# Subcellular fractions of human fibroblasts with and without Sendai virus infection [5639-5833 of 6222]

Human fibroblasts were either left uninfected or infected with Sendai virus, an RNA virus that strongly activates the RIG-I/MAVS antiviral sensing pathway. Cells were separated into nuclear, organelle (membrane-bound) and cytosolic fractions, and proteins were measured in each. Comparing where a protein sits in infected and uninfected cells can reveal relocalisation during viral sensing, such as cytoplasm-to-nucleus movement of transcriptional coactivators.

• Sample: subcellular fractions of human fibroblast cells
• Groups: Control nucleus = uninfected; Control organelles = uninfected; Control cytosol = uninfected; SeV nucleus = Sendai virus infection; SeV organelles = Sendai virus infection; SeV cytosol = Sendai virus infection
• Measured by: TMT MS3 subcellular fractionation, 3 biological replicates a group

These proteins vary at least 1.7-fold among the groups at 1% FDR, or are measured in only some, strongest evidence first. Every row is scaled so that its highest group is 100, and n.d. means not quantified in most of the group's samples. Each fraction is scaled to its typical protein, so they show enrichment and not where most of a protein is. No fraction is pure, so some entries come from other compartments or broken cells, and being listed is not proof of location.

gene	Control nucleus	Control organelles	Control cytosol	SeV nucleus	SeV organelles	SeV cytosol
SRC	46	100	52	45	98	58
DMXL2	39	73	97	45	78	100
VMP1	100	94	44	89	100	41
EIF3A	51	100	94	55	96	97
OCIAD1	100	90	35	96	87	35
MAP4	51	94	100	50	91	96
SPC25	47	57	98	45	59	100
GIGYF2	55	100	61	56	100	52
ERICH1	75	40	95	58	40	100
WDR35	51	93	62	48	100	56
RALGAPB	46	98	64	47	100	63
TRIT1	46	92	59	41	100	65
SYDE1	48	70	100	49	94	88
ARHGAP12	54	77	100	53	73	99
HMCES	68	40	95	60	42	100
ERC1	49	90	85	53	100	79
SECISBP2	46	99	56	45	100	69
DYM	42	80	86	41	91	100
NAA25	55	92	69	53	100	69
NMD3	51	72	96	51	70	100
SYVN1	65	100	30	71	93	26
NAA16	51	98	97	50	100	94
ATP10D	98	100	30	93	86	31
SETD3	56	92	66	53	100	63
TUBGCP4	38	92	65	39	100	63
KMT2E	83	39	35	100	34	38
FKBP2	88	92	39	98	100	47
LTBP1	66	93	43	68	100	49
NRGN	27	49	100	22	34	92
HCFC2	100	47	47	96	47	49
CDC26	83	49	96	81	44	100
GOLT1B	60	99	31	65	100	30
JMY	46	49	99	46	56	100
HECA	48	100	46	42	93	44
RASA4	55	100	80	53	97	75
BAG1	54	40	82	51	33	100
DUS2	54	37	91	58	34	100
DNAJB5	42	64	68	60	91	100
DHX29	43	91	43	44	100	43
ATG9A	49	100	49	47	100	39
BMPER	59	94	44	64	100	43
POFUT1	76	100	51	76	91	56
FSD1	51	100	69	47	85	67
CDC42EP4	70	46	100	71	55	93
PURA	45	100	57	42	84	56
LRCH4	67	100	45	63	97	51
MICALL2	93	67	52	100	71	47
COX18	64	100	26	66	95	26
NDE1	50	63	100	56	67	89
BAIAP2L1	59	90	42	61	100	38
AMOTL2	46	68	95	52	74	100
TMEM245	72	95	37	68	100	35
BTRC	43	45	79	45	49	100
BRAP	50	94	84	53	100	80
MRPS16	91	94	37	76	100	32
RLF	100	45	44	96	28	37
CASC3	46	93	94	47	86	100
LMBRD2	36	95	100	37	91	53
SH3RF3	32	62	100	38	60	84
WDR59	46	100	72	46	99	66
PTPRG	67	100	38	61	97	43
WDFY3	43	97	93	37	90	100
PPIE	80	41	100	80	40	93
PAWR	80	48	100	77	52	84
RYBP	100	41	52	97	41	53
TBC1D12	44	63	100	42	67	87
CDCA7L	100	31	25	71	27	21
MRPL43	79	100	36	81	85	34
DNAJB6	81	51	92	97	58	100
ZNF516	97	38	34	100	34	32
PI4KA	59	96	59	60	100	56
TELO2	40	67	93	39	62	100
MINK1	72	92	45	67	100	46
DYNLL2	73	50	98	69	50	100
N4BP2	37	56	100	44	60	89
BICD1	50	82	100	49	79	100
FERMT1	50	98	100	44	91	96
DYNC2I2	45	63	96	44	61	100
KIDINS220	100	92	41	100	96	39
STX17	73	99	37	65	100	42
TFPI	41	97	69	44	100	97
APOBEC3G	44	100	70	39	95	81
TMA7	69	83	55	56	100	38
FLAD1	47	59	97	46	60	100
TMEM87B	44	97	50	48	100	46
TUT4	48	81	100	47	96	100
DNAAF5	50	44	96	46	43	100
DNM2	65	97	56	65	100	56
GAS6	51	100	28	52	99	28
TAF10	100	40	51	91	33	54
FARS2	68	100	29	63	90	34
PSD3	72	90	52	76	100	51
MED30	100	31	27	88	22	28
RTF2	100	42	77	85	47	75
GRB10	46	84	77	63	100	80
TAF2	91	66	46	100	68	56
TSPYL5	47	100	57	50	88	52
ADAM12	73	97	42	72	100	44
RNF214	46	56	100	43	63	82
RBIS	100	33	43	96	25	50
RAB11B	54	99	52	60	100	58
PDLIM7	98	52	75	100	59	81
EHD3	58	72	99	54	85	100
ODF2	65	100	41	63	96	41
NPHP3	52	94	100	53	100	96
PRDX3	75	100	44	77	100	44
DOCK9	63	92	52	69	100	50
MAP4K4	69	86	48	74	100	53
FAM120A	54	99	63	52	100	56
ANAPC16	82	47	100	92	49	91
HGFAC	37	100	47	26	86	43
EIF4E2	47	100	66	46	98	66
CYTH3	47	63	100	53	62	84
RELL1	68	92	43	67	100	43
PIGT	86	98	36	86	100	36
CHPF2	61	100	34	61	86	40
GAA	39	100	39	41	91	39
PLEKHM1	52	96	93	49	100	83
LDAF1	56	92	30	59	100	33
COA7	86	100	45	85	91	47
CUL3	58	57	100	60	56	99
RNF115	46	36	89	42	33	100
ECM1	81	100	54	84	94	49
HAUS3	49	74	91	44	85	100
RAD54L2	100	48	98	97	45	78
CWF19L2	85	29	43	100	29	35
SGSM3	46	55	98	36	57	100
UBXN6	41	55	100	41	57	94
TLE3	76	29	86	61	30	100
MPP1	52	85	100	46	88	85
STIL	38	49	100	48	53	94
ARMC10	63	100	37	66	98	36
NUP88	91	50	78	100	49	77
RC3H2	52	100	41	45	96	46
ZNF706	88	95	52	83	100	49
ZNF593	100	26	28	88	27	24
NRBF2	45	59	100	37	50	85
NACC2	100	38	57	100	33	51
AP2B1	62	92	55	58	100	55
CUSTOS	79	41	53	100	40	49
SBF1	59	94	99	57	96	100
OAT	84	100	47	71	91	56
ERAP1	77	99	55	79	100	62
ATXN1	100	42	77	93	36	83
LTBP2	51	100	46	50	98	47
VPS25	55	66	93	47	62	100
RPS29	57	92	49	52	100	49
RBSN	46	83	64	45	100	62
CGAS	74	84	49	77	100	54
PHF20L1	100	24	63	87	28	31
TRAF3IP1	51	83	100	49	82	88
SPARC	66	100	48	68	90	47
FAM120C	49	100	52	48	94	52
CMTR2	59	46	96	58	48	100
UBE2G2	93	47	31	100	58	34
DLG1	90	99	40	81	100	37
SMG5	53	96	100	51	96	93
EDRF1	48	90	72	47	100	72
TAX1BP1	38	72	98	51	83	100
COMMD4	41	75	75	35	83	100
BLZF1	39	86	37	49	100	40
GEN1	52	100	66	49	98	64
SNF8	51	49	100	44	55	89
ATP11A	66	100	36	67	88	33
CENPS	99	38	59	100	40	52
MSL1	100	25	32	90	29	30
KLF12	100	24	34	89	24	33
CNOT9	52	100	50	50	96	49
ZFHX3	100	49	62	100	42	59
EIF3F	54	100	96	53	99	97
DESI2	67	100	55	68	95	45
BCKDHB	64	100	28	57	77	26
NECAP2	52	91	93	55	99	100
LYST	27	39	88	26	39	100
UBTD2	56	100	47	52	100	51
KANSL3	100	26	45	96	26	45
OXSM	76	100	39	74	88	32
TMEM200A	57	100	45	44	94	45
PUM2	54	100	51	51	86	50
C11orf98	100	39	33	88	31	30
TRAF5	55	96	82	44	78	100
KIF2C	89	100	57	99	90	50
TSPYL4	40	62	100	45	52	95
ELOVL5	75	100	28	76	63	32
NUF2	54	75	100	51	72	94
UQCRFS1P1	76	94	30	63	100	33
GEMIN2	49	95	100	50	93	99
MCCC2	79	100	55	77	95	47
ATXN2	51	100	54	50	98	48
RMND5A	47	25	100	46	27	97
CTBS	58	88	41	55	100	41
FPGS	49	67	91	48	60	100
DCAF15	89	38	100	87	36	95
MMP2	66	99	51	69	100	52
CC2D1A	59	100	56	56	97	56